**Polar metabolites across ten brain regions of C57BL/6N mice at 3, 16 and 59 weeks of age**

Ten regions were dissected from the brains of male and female C57BL/6NCrl mice at 3 weeks (around weaning), 16 weeks (young adult) and 59 weeks (late adult). The mice were perfused with saline beforehand to clear blood from the tissue. Polar extracts were analysed by hydrophilic-interaction LC-MS in positive ion mode, which captures amines, amino acids, small peptides and nucleosides. Each compound is shown by the region and age where its signal is highest.

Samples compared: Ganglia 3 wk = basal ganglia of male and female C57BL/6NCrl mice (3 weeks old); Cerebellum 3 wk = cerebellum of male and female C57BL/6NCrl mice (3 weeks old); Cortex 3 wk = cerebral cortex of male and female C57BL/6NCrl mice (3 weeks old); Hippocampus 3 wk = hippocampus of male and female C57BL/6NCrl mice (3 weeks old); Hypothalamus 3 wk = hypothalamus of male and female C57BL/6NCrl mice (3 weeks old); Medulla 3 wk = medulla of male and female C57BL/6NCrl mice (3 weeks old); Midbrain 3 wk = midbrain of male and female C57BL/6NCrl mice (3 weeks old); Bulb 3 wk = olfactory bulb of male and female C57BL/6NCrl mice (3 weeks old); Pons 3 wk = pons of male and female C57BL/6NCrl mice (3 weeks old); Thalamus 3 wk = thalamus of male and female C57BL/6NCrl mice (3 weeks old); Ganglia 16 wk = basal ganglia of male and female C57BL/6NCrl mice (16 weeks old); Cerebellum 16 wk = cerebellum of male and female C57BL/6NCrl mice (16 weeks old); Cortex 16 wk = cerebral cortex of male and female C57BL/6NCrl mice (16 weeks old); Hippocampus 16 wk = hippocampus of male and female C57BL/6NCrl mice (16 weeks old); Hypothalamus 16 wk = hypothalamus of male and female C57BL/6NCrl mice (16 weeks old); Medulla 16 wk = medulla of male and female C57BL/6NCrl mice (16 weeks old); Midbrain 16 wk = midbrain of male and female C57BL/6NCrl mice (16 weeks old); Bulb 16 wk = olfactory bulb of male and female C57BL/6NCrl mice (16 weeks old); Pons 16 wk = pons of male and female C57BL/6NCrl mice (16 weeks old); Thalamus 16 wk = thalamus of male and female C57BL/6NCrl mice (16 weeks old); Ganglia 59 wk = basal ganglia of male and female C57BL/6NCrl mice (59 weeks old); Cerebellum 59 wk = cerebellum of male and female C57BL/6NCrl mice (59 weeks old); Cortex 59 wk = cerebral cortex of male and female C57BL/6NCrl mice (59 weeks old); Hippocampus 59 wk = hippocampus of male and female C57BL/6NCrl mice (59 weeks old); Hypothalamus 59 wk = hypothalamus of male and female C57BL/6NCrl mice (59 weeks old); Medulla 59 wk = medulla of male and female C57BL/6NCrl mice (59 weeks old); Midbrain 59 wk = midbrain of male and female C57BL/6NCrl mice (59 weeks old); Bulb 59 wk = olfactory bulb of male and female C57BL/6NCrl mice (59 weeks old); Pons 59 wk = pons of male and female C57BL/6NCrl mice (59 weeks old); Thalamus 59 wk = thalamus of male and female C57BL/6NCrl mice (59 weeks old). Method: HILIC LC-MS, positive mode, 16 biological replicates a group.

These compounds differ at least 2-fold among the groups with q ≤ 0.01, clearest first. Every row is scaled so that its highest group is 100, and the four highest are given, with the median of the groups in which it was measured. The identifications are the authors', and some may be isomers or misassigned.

| metabolite | levels |
| --- | --- |
| 3-Methoxytyramine | Ganglia 16 wk (100), Ganglia 59 wk (77), Ganglia 3 wk (46), Bulb 59 wk (9), median of 30 (<1) |
| Adenosine | Ganglia 16 wk (100), Ganglia 59 wk (85), Cerebellum 16 wk (56), Bulb 59 wk (53), median of 30 (15) |
| Sphingosine 1-phosphate | Pons 16 wk (100), Pons 59 wk (96), Medulla 16 wk (96), Medulla 59 wk (95), median of 30 (27) |
| Sphinganine 1-phosphate | Pons 3 wk (100), Pons 16 wk (83), Medulla 16 wk (78), Medulla 3 wk (72), median of 30 (16) |
| Pro-Met | Pons 16 wk (100), Medulla 16 wk (94), Pons 59 wk (83), Medulla 3 wk (65), median of 30 (10) |
| MG 16:0 | Pons 3 wk (100), Medulla 3 wk (75), Thalamus 3 wk (44), Medulla 16 wk (40), median of 30 (1) |
| Deoxyadenosine | Ganglia 16 wk (100), Cerebellum 16 wk (80), Cortex 16 wk (75), Ganglia 59 wk (70), median of 30 (1) |
| Ile-Pro-Arg | Medulla 16 wk (100), Midbrain 59 wk (85), Pons 3 wk (84), Medulla 3 wk (79), median of 30 (25) |
| Histamine | Hypothalamus 3 wk (100), Hypothalamus 16 wk (74), Hypothalamus 59 wk (49), Ganglia 59 wk (34), median of 30 (12) |
| Dopamine | Ganglia 16 wk (100), Ganglia 59 wk (76), Ganglia 3 wk (14), Bulb 59 wk (2), median of 30 (2) |
| Thr-Pro-Arg | Medulla 16 wk (100), Midbrain 59 wk (69), Medulla 59 wk (66), Pons 59 wk (66), median of 30 (2) |
| Arg-Leu | Hypothalamus 3 wk (100), Hippocampus 3 wk (78), Cortex 3 wk (64), Medulla 3 wk (60), median of 30 (15) |
| Ala-Gln | Bulb 16 wk (100), Bulb 59 wk (91), Bulb 3 wk (54), Medulla 59 wk (7), median of 30 (4) |
| N-Methylisoleucine | Bulb 3 wk (100), Hypothalamus 3 wk (76), Medulla 3 wk (75), Pons 3 wk (51), median of 30 (2) |
| Phe-Lys | Pons 3 wk (100), Medulla 3 wk (96), Medulla 16 wk (75), Pons 16 wk (66), median of 30 (11) |
| Ser-Lys | Medulla 16 wk (100), Medulla 3 wk (84), Pons 16 wk (71), Pons 3 wk (54), median of 30 (9) |
| N-Acetylneuraminic acid | Cortex 16 wk (100), Cortex 59 wk (87), Cortex 3 wk (87), Ganglia 3 wk (83), median of 30 (34) |
| 3'-Sialyl-N-acetyllactosamine | Cortex 16 wk (100), Cortex 3 wk (91), Cortex 59 wk (86), Ganglia 16 wk (83), median of 30 (37) |
| Val-Arg | Medulla 3 wk (100), Pons 3 wk (73), Midbrain 3 wk (64), Thalamus 3 wk (49), median of 30 (21) |
| His-Pro | Hypothalamus 16 wk (100), Hypothalamus 59 wk (86), Hypothalamus 3 wk (45), Bulb 59 wk (27), median of 30 (7) |
| His-Val | Medulla 16 wk (100), Medulla 59 wk (91), Medulla 3 wk (79), Midbrain 59 wk (78), median of 30 (23) |
| Tyr-Leu | Medulla 16 wk (100), Pons 3 wk (75), Pons 16 wk (68), Medulla 59 wk (61), median of 30 (12) |
| N,N-Dimethylsphingosine | Thalamus 3 wk (100), Midbrain 3 wk (51), Hypothalamus 3 wk (48), Cerebellum 3 wk (47), median of 30 (14) |
| Carnosine | Bulb 16 wk (100), Bulb 59 wk (94), Bulb 3 wk (90), Medulla 59 wk (9), median of 30 (6) |
| Methylhistamine | Hypothalamus 3 wk (100), Hypothalamus 16 wk (65), Hypothalamus 59 wk (45), Hippocampus 3 wk (29), median of 30 (17) |
| UMP | Hippocampus 3 wk (100), Hippocampus 16 wk (84), Cortex 3 wk (83), Cortex 16 wk (74), median of 30 (36) |
| Thr-Thr | Medulla 3 wk (100), Pons 3 wk (96), Medulla 16 wk (74), Midbrain 3 wk (62), median of 30 (7) |
| Lys-Ala | Medulla 3 wk (100), Pons 3 wk (92), Thalamus 3 wk (55), Midbrain 3 wk (49), median of 30 (20) |
| Acetylcholine | Ganglia 59 wk (100), Hippocampus 16 wk (87), Ganglia 16 wk (82), Hippocampus 59 wk (63), median of 30 (31) |
| Cyclohexylamine | Hippocampus 3 wk (100), Cerebellum 3 wk (93), Cortex 3 wk (91), Bulb 3 wk (89), median of 30 (8) |
| Deoxycytidine | Bulb 3 wk (100), Cerebellum 3 wk (63), Cortex 3 wk (59), Hippocampus 3 wk (55), median of 30 (18) |
| Phe-Arg | Medulla 3 wk (100), Pons 3 wk (77), Medulla 59 wk (54), Pons 16 wk (45), median of 30 (16) |
| Val-Gln | Cortex 59 wk (100), Cortex 16 wk (91), Bulb 59 wk (87), Bulb 16 wk (80), median of 30 (25) |
| Ergothioneine | Cerebellum 16 wk (100), Cerebellum 59 wk (96), Medulla 16 wk (65), Midbrain 16 wk (55), median of 30 (31) |
| NAD+ | Cortex 59 wk (100), Cortex 16 wk (78), Ganglia 59 wk (65), Cerebellum 16 wk (59), median of 30 (18) |
| CMP | Hippocampus 3 wk (100), Bulb 16 wk (88), Hippocampus 16 wk (84), Bulb 3 wk (84), median of 30 (36) |
| 4-Aminobenzoic acid | Cerebellum 3 wk (100), Medulla 3 wk (89), Hypothalamus 3 wk (80), Pons 3 wk (72), median of 30 (18) |
| N-Formylmethionine | Hippocampus 3 wk (100), Pons 3 wk (79), Midbrain 3 wk (77), Medulla 3 wk (73), median of 30 (24) |
| Gln-Gly | Medulla 3 wk (100), Midbrain 3 wk (99), Pons 3 wk (74), Medulla 16 wk (72), median of 30 (29) |
| Ser-Arg | Medulla 3 wk (100), Pons 3 wk (80), Midbrain 3 wk (66), Thalamus 3 wk (65), median of 30 (18) |
| N-Acetyllysine | Cerebellum 3 wk (100), Bulb 3 wk (67), Cortex 3 wk (54), Hippocampus 3 wk (53), median of 30 (24) |
| 1-Methylnicotinamide | Bulb 3 wk (100), Bulb 59 wk (100), Bulb 16 wk (74), Hippocampus 3 wk (71), median of 30 (31) |
| His-Gly | Midbrain 3 wk (100), Pons 3 wk (75), Medulla 3 wk (74), Medulla 16 wk (72), median of 30 (24) |
| Gly-Lys | Medulla 3 wk (100), Midbrain 3 wk (91), Thalamus 3 wk (84), Pons 3 wk (65), median of 30 (16) |
| IMP | Cortex 3 wk (100), Hippocampus 3 wk (99), Thalamus 3 wk (93), Hypothalamus 3 wk (92), median of 30 (40) |
| 2-Benzothiazolesulfonic acid | Cerebellum 3 wk (100), Hippocampus 3 wk (99), Cortex 3 wk (98), Bulb 3 wk (95), median of 30 (26) |
| Lys-Ile | Bulb 3 wk (100), Cortex 3 wk (86), Medulla 3 wk (76), Hippocampus 3 wk (75), median of 30 (13) |
| Adenylosuccinic acid | Cerebellum 16 wk (100), Hippocampus 16 wk (98), Cortex 16 wk (84), Hippocampus 3 wk (83), median of 30 (42) |
| Ile-Arg | Medulla 3 wk (100), Pons 3 wk (60), Cerebellum 3 wk (34), Thalamus 3 wk (33), median of 30 (11) |
| Citrulline | Cerebellum 3 wk (100), Cerebellum 16 wk (68), Bulb 3 wk (60), Cerebellum 59 wk (54), median of 30 (24) |
| Xanthine | Bulb 59 wk (100), Ganglia 16 wk (81), Bulb 16 wk (76), Bulb 3 wk (75), median of 30 (41) |
| Ala-Ser | Medulla 3 wk (100), Pons 3 wk (86), Bulb 59 wk (56), Bulb 16 wk (52), median of 30 (15) |
| Arg-Val | Bulb 3 wk (100), Medulla 3 wk (69), Ganglia 3 wk (55), Hypothalamus 3 wk (51), median of 30 (10) |
| 2,6-Diaminopimelic acid | Cortex 3 wk (100), Ganglia 3 wk (83), Hippocampus 3 wk (79), Medulla 16 wk (78), median of 30 (47) |
| Val-His | Medulla 3 wk (100), Medulla 16 wk (55), Pons 3 wk (55), Medulla 59 wk (46), median of 30 (23) |
| CAR 3:0 | Cerebellum 16 wk (100), Cerebellum 59 wk (75), Cerebellum 3 wk (53), Thalamus 3 wk (41), median of 30 (23) |
| N-Acetylaspartylglutamic acid | Medulla 16 wk (100), Medulla 59 wk (91), Medulla 3 wk (84), Midbrain 3 wk (84), median of 30 (40) |
| TMAO | Bulb 59 wk (100), Bulb 16 wk (85), Bulb 3 wk (47), Cortex 59 wk (26), median of 30 (21) |
| 3-Carboxypropyl trimethylammonium | Hippocampus 3 wk (100), Cortex 3 wk (97), Ganglia 3 wk (80), Thalamus 3 wk (59), median of 30 (35) |
| Arginyl-alanine | Medulla 3 wk (100), Pons 3 wk (90), Medulla 16 wk (81), Medulla 59 wk (77), median of 30 (41) |
| Proline betaine | Medulla 3 wk (100), Hypothalamus 3 wk (94), Pons 3 wk (79), Bulb 3 wk (72), median of 30 (31) |
| gamma-Glutamylleucine | Cerebellum 3 wk (100), Cerebellum 59 wk (69), Cerebellum 16 wk (64), Bulb 3 wk (58), median of 30 (27) |
| Malonylcarnitine | Cerebellum 59 wk (100), Cerebellum 16 wk (100), Medulla 59 wk (54), Medulla 16 wk (54), median of 30 (34) |
| Taurine | Bulb 59 wk (100), Bulb 3 wk (98), Bulb 16 wk (92), Cortex 3 wk (72), median of 30 (40) |
| N-Acetyllactosamine | Medulla 3 wk (100), Medulla 16 wk (92), Pons 3 wk (68), Medulla 59 wk (63), median of 30 (36) |
| 3'-O-Methylguanosine | Bulb 3 wk (100), Bulb 59 wk (79), Bulb 16 wk (76), Cerebellum 3 wk (63), median of 30 (39) |
| Pantothenic acid | Bulb 59 wk (100), Bulb 16 wk (79), Cerebellum 59 wk (74), Bulb 3 wk (65), median of 30 (26) |
| Glycine | Medulla 16 wk (100), Medulla 3 wk (91), Medulla 59 wk (89), Pons 3 wk (61), median of 30 (24) |
| Leucyl-Leucine | Hypothalamus 3 wk (100), Medulla 16 wk (73), Pons 3 wk (70), Medulla 3 wk (67), median of 30 (24) |
| Ser-Ala | Medulla 3 wk (100), Midbrain 3 wk (97), Pons 3 wk (79), Thalamus 3 wk (78), median of 30 (32) |
| AMP | Hippocampus 16 wk (100), Cortex 16 wk (99), Cerebellum 16 wk (99), Cerebellum 59 wk (93), median of 30 (53) |
| 4-Guanidinobutyric acid | Thalamus 3 wk (100), Pons 3 wk (98), Midbrain 3 wk (98), Medulla 3 wk (97), median of 30 (36) |
| Lacto-N-biose | Medulla 16 wk (100), Pons 16 wk (87), Midbrain 16 wk (86), Medulla 59 wk (82), median of 30 (58) |
| GMP | Hippocampus 3 wk (100), Cerebellum 16 wk (99), Hippocampus 16 wk (98), Cortex 3 wk (96), median of 30 (73) |
| N8-Acetylspermidine | Pons 3 wk (100), Thalamus 3 wk (80), Medulla 3 wk (73), Midbrain 3 wk (59), median of 30 (37) |
| Galactosamine 1-phosphate | Thalamus 3 wk (100), Hypothalamus 3 wk (86), Ganglia 3 wk (78), Cortex 3 wk (76), median of 30 (54) |
| Epigallocatechin | Cerebellum 59 wk (100), Bulb 59 wk (88), Bulb 3 wk (79), Cortex 59 wk (78), median of 30 (53) |
| Lys-Gln | Midbrain 3 wk (100), Medulla 3 wk (92), Pons 3 wk (59), Hypothalamus 3 wk (49), median of 30 (16) |
| N-Acetylmannosamine | Bulb 3 wk (100), Cerebellum 3 wk (92), Cortex 3 wk (86), Bulb 16 wk (80), median of 30 (57) |
| Pro-Asn | Hypothalamus 3 wk (100), Cortex 16 wk (98), Midbrain 3 wk (90), Hippocampus 16 wk (86), median of 30 (47) |
| Gln-Arg | Midbrain 3 wk (100), Medulla 16 wk (91), Pons 59 wk (84), Thalamus 3 wk (80), median of 30 (19) |
| N6-Methyllysine | Medulla 59 wk (100), Medulla 16 wk (88), Pons 59 wk (87), Midbrain 59 wk (78), median of 30 (41) |
| N-Methylglutamic acid | Cerebellum 16 wk (100), Cerebellum 59 wk (82), Cortex 16 wk (78), Cortex 59 wk (71), median of 30 (33) |
| Thr-Gln | Medulla 3 wk (100), Pons 3 wk (70), Medulla 16 wk (63), Cortex 16 wk (50), median of 30 (20) |
| Alanyl-isoleucine | Cerebellum 59 wk (100), Cerebellum 16 wk (88), Cerebellum 3 wk (61), Bulb 59 wk (54), median of 30 (33) |
| N-Methylalanine | Bulb 59 wk (100), Bulb 16 wk (90), Bulb 3 wk (72), Hypothalamus 3 wk (67), median of 30 (34) |
| Hexose phosphate | Hippocampus 16 wk (100), Medulla 16 wk (83), Hypothalamus 16 wk (77), Pons 16 wk (76), median of 30 (58) |
| Stachydrine | Midbrain 59 wk (100), Medulla 59 wk (97), Medulla 16 wk (95), Pons 59 wk (90), median of 30 (54) |
| CAR 5:0 | Thalamus 3 wk (100), Pons 3 wk (75), Ganglia 3 wk (65), Medulla 3 wk (58), median of 30 (39) |
| Pyridoxamine | Midbrain 59 wk (100), Hypothalamus 3 wk (98), Midbrain 3 wk (87), Bulb 59 wk (72), median of 30 (54) |
| Glycerophosphocholine | Hypothalamus 16 wk (100), Cerebellum 16 wk (93), Hypothalamus 59 wk (93), Midbrain 16 wk (93), median of 30 (59) |
| CAR 8:0 | Bulb 16 wk (100), Cortex 16 wk (32), Cerebellum 59 wk (29), Bulb 59 wk (27), median of 30 (14) |
| 3-Methylcrotonylglycine | Bulb 16 wk (100), Hypothalamus 59 wk (98), Hypothalamus 16 wk (89), Hypothalamus 3 wk (85), median of 30 (41) |
| GABA | Bulb 59 wk (100), Bulb 16 wk (88), Bulb 3 wk (75), Hypothalamus 3 wk (70), median of 30 (35) |
| 5'-Methylthioadenosine | Bulb 3 wk (100), Midbrain 3 wk (86), Thalamus 3 wk (78), Bulb 59 wk (71), median of 30 (53) |
| 3-Methylcytidine | Ganglia 3 wk (100), Ganglia 59 wk (84), Ganglia 16 wk (72), Midbrain 3 wk (55), median of 30 (42) |
| Phosphoethanolamine | Cortex 3 wk (100), Cortex 16 wk (91), Ganglia 16 wk (90), Ganglia 3 wk (90), median of 30 (54) |
| Nicotinamide riboside | Thalamus 59 wk (100), Midbrain 59 wk (97), Pons 59 wk (80), Thalamus 16 wk (77), median of 30 (45) |
| gamma-Glutamylglutamine | Cerebellum 3 wk (100), Cerebellum 59 wk (98), Cerebellum 16 wk (93), Hypothalamus 16 wk (78), median of 30 (55) |
| Betaine | Cerebellum 59 wk (100), Cerebellum 16 wk (94), Medulla 3 wk (65), Bulb 3 wk (63), median of 30 (53) |
| Swainsonine | Midbrain 3 wk (100), Hypothalamus 3 wk (88), Bulb 16 wk (73), Bulb 59 wk (69), median of 30 (18) |
| 2-Aminoadipic acid | Cortex 3 wk (100), Hippocampus 3 wk (97), Cortex 59 wk (90), Hippocampus 16 wk (89), median of 30 (47) |
| 3-Dehydrocarnitine | Pons 3 wk (100), Cerebellum 3 wk (94), Medulla 3 wk (94), Cerebellum 59 wk (92), median of 30 (56) |
| Putrescine | Pons 3 wk (100), Medulla 3 wk (90), Midbrain 3 wk (82), Bulb 3 wk (75), median of 30 (44) |
| N-Acetylornithine | Bulb 3 wk (100), Hypothalamus 3 wk (88), Cortex 3 wk (88), Hippocampus 3 wk (77), median of 30 (51) |
| Homoarginine | Midbrain 3 wk (100), Hypothalamus 3 wk (98), Thalamus 3 wk (98), Pons 3 wk (96), median of 30 (54) |
| CAR 4:0;OH | Ganglia 16 wk (100), Cerebellum 16 wk (94), Ganglia 59 wk (94), Cerebellum 59 wk (84), median of 30 (63) |
| CAR 6:0 | Bulb 16 wk (100), Cortex 16 wk (91), Cortex 59 wk (68), Bulb 3 wk (65), median of 30 (14) |
| Glutathione disulfide | Cerebellum 59 wk (100), Bulb 16 wk (94), Bulb 59 wk (92), Cerebellum 3 wk (91), median of 30 (67) |
| Prolinamide | Medulla 3 wk (100), Ganglia 3 wk (100), Pons 3 wk (97), Thalamus 3 wk (95), median of 30 (48) |
| Proline | Bulb 3 wk (100), Cortex 3 wk (63), Thalamus 3 wk (62), Bulb 16 wk (62), median of 30 (40) |
| Cys-Pro | Cerebellum 59 wk (100), Cortex 59 wk (90), Cerebellum 16 wk (69), Cerebellum 3 wk (67), median of 30 (17) |
| N-Monomethylarginine | Medulla 16 wk (100), Pons 59 wk (92), Midbrain 3 wk (78), Midbrain 59 wk (76), median of 30 (39) |
| Gln-Ala | Medulla 3 wk (100), Pons 3 wk (74), Cortex 3 wk (71), Hippocampus 3 wk (70), median of 30 (19) |
| N-Methyllysine | Thalamus 3 wk (100), Pons 3 wk (95), Midbrain 3 wk (95), Medulla 3 wk (85), median of 30 (58) |
| CAR 5:0;OH | Pons 3 wk (100), Medulla 3 wk (97), Midbrain 3 wk (96), Thalamus 3 wk (91), median of 30 (53) |
| Lysine | Hypothalamus 3 wk (100), Thalamus 3 wk (93), Midbrain 3 wk (87), Pons 3 wk (86), median of 30 (53) |
| UDP-N-acetylgalactosamine | Bulb 3 wk (100), Cerebellum 3 wk (97), Cortex 3 wk (82), Bulb 16 wk (80), median of 30 (63) |
| Ornithine | Ganglia 3 wk (100), Medulla 3 wk (96), Bulb 3 wk (91), Hypothalamus 3 wk (88), median of 30 (49) |
| Lidocaine | Medulla 16 wk (100), Pons 16 wk (83), Cortex 59 wk (49), Ganglia 16 wk (48), median of 30 (30) |
| Serine | Cortex 16 wk (100), Cortex 59 wk (88), Hippocampus 16 wk (85), Hippocampus 59 wk (83), median of 30 (52) |
| Carnitine | Cerebellum 16 wk (100), Cerebellum 59 wk (92), Midbrain 3 wk (85), Cerebellum 3 wk (85), median of 30 (57) |
| N-Acetylglucosamine | Bulb 3 wk (100), Cerebellum 3 wk (97), Cortex 3 wk (86), Bulb 16 wk (85), median of 30 (62) |
| S-Adenosylhomocysteine | Ganglia 3 wk (100), Ganglia 16 wk (95), Ganglia 59 wk (86), Hypothalamus 3 wk (77), median of 30 (57) |
| CDP-choline | Bulb 3 wk (100), Cortex 3 wk (91), Cerebellum 3 wk (88), Ganglia 3 wk (87), median of 30 (72) |
| Dimethylarginine | Bulb 3 wk (100), Cerebellum 3 wk (89), Bulb 59 wk (80), Bulb 16 wk (71), median of 30 (51) |
| S-Adenosylmethionine | Bulb 59 wk (100), Bulb 16 wk (99), Bulb 3 wk (97), Cerebellum 16 wk (77), median of 30 (58) |
| Gln-Gln | Bulb 3 wk (100), Cortex 16 wk (80), Hypothalamus 3 wk (75), Cortex 59 wk (74), median of 30 (49) |
| Pro-Ala | Hypothalamus 16 wk (100), Midbrain 3 wk (99), Hypothalamus 3 wk (83), Cortex 16 wk (75), median of 30 (52) |
| Palmitoyl ethanolamide | Pons 59 wk (100), Thalamus 59 wk (89), Medulla 59 wk (84), Medulla 16 wk (80), median of 30 (47) |
| CDP-ethanolamine | Cortex 3 wk (100), Ganglia 16 wk (97), Ganglia 3 wk (96), Hippocampus 3 wk (94), median of 30 (70) |
| Glutamine | Bulb 3 wk (100), Cortex 3 wk (93), Hippocampus 3 wk (85), Ganglia 3 wk (76), median of 30 (66) |
| Sphinganine | Thalamus 3 wk (100), Ganglia 3 wk (98), Medulla 3 wk (94), Midbrain 3 wk (84), median of 30 (52) |
| Pro-Gln | Midbrain 3 wk (100), Hypothalamus 3 wk (65), Thalamus 3 wk (64), Cortex 16 wk (55), median of 30 (44) |
| Arg-Asp | Midbrain 3 wk (100), Thalamus 3 wk (73), Medulla 3 wk (51), Medulla 16 wk (47), median of 30 (21) |
| Asparaginyl-arginine | Midbrain 3 wk (100), Medulla 3 wk (77), Pons 3 wk (49), Hypothalamus 3 wk (46), median of 30 (22) |
| Gly-Arg | Medulla 3 wk (100), Midbrain 3 wk (85), Pons 3 wk (83), Thalamus 3 wk (76), median of 30 (41) |
| Gln-Thr | Cerebellum 3 wk (100), Medulla 3 wk (98), Pons 3 wk (79), Midbrain 3 wk (77), median of 30 (31) |
| Arginyl-tyrosine | Medulla 3 wk (100), Pons 3 wk (76), Cerebellum 3 wk (54), Hypothalamus 3 wk (42), median of 30 (17) |
| Arg-Thr | Midbrain 3 wk (100), Thalamus 3 wk (91), Medulla 3 wk (57), Pons 3 wk (46), median of 30 (14) |
| p-Toluenesulfonic acid | Cerebellum 16 wk (100), Ganglia 3 wk (87), Thalamus 3 wk (86), Medulla 3 wk (84), median of 30 (56) |
| Homocysteine | Cerebellum 59 wk (100), Cerebellum 16 wk (100), Cerebellum 3 wk (81), Hippocampus 59 wk (77), median of 30 (65) |
| N-Acetylmethionine | Cortex 3 wk (100), Midbrain 3 wk (100), Cortex 59 wk (100), Hippocampus 59 wk (97), median of 30 (66) |
| Glutamic acid | Cortex 16 wk (100), Cerebellum 16 wk (96), Cortex 59 wk (95), Hippocampus 16 wk (94), median of 30 (64) |
| Sphingosine | Thalamus 3 wk (100), Ganglia 3 wk (97), Pons 3 wk (81), Medulla 3 wk (76), median of 30 (56) |
| Cysteine-glutathione disulfide | Midbrain 59 wk (100), Thalamus 59 wk (96), Thalamus 16 wk (83), Cerebellum 59 wk (80), median of 30 (56) |
| Galactobiose | Bulb 59 wk (100), Bulb 3 wk (98), Bulb 16 wk (69), Medulla 3 wk (59), median of 30 (48) |
| Glutathione | Cerebellum 16 wk (100), Hippocampus 16 wk (97), Cortex 16 wk (90), Bulb 59 wk (78), median of 30 (59) |
| Arginine | Medulla 16 wk (100), Midbrain 3 wk (98), Pons 3 wk (97), Pons 16 wk (93), median of 30 (71) |
| Lathosterol | Medulla 16 wk (100), Medulla 59 wk (98), Pons 59 wk (95), Pons 16 wk (93), median of 30 (60) |
| Lys-Glu | Midbrain 3 wk (100), Thalamus 3 wk (71), Medulla 3 wk (67), Hypothalamus 3 wk (62), median of 30 (37) |
| Stearoyl ethanolamide | Thalamus 16 wk (100), Medulla 59 wk (95), Pons 59 wk (94), Medulla 16 wk (94), median of 30 (46) |
| 1-Cycloheptyl-4-piperidinamine | Bulb 3 wk (100), Cerebellum 3 wk (100), Cortex 3 wk (95), Medulla 59 wk (93), median of 30 (73) |
| Cysteinylglycine | Cerebellum 16 wk (100), Cortex 16 wk (93), Hippocampus 16 wk (93), Bulb 16 wk (80), median of 30 (59) |
| N-Methylproline | Hypothalamus 3 wk (100), Hippocampus 3 wk (63), Hypothalamus 16 wk (57), Thalamus 3 wk (54), median of 30 (44) |
| Butyrylcarnitine or Isobutyrylcarnitine | Cerebellum 16 wk (100), Cerebellum 59 wk (78), Hypothalamus 16 wk (69), Thalamus 16 wk (63), median of 30 (41) |
| Benzyl-valine methyl ester | Medulla 16 wk (100), Bulb 59 wk (82), Ganglia 16 wk (81), Cerebellum 16 wk (37), median of 30 (30) |
| Methacholine | Medulla 59 wk (100), Medulla 16 wk (92), Cerebellum 59 wk (88), Pons 59 wk (86), median of 30 (70) |
| Sucrose | Medulla 3 wk (100), Medulla 59 wk (94), Pons 59 wk (89), Pons 16 wk (88), median of 30 (56) |
| Argininosuccinic acid | Midbrain 3 wk (100), Pons 3 wk (94), Medulla 3 wk (90), Cortex 3 wk (77), median of 30 (53) |
| MG 20:4 | Midbrain 3 wk (100), Cerebellum 16 wk (97), Thalamus 16 wk (90), Hypothalamus 3 wk (88), median of 30 (77) |
| N-Methylanthranilic acid | Hippocampus 3 wk (100), Medulla 3 wk (98), Medulla 16 wk (97), Bulb 16 wk (94), median of 30 (64) |

Dopamine and its metabolite 3-methoxytyramine peak in the basal ganglia, which contain the striatum and its dense dopaminergic innervation. Histamine and methylhistamine are highest in the hypothalamus, where the brain's histaminergic neurons reside, and carnosine is highest in the olfactory bulb, a known carnosine-rich structure. Many of the other top rows are short peptides that peak in the brainstem (medulla and pons).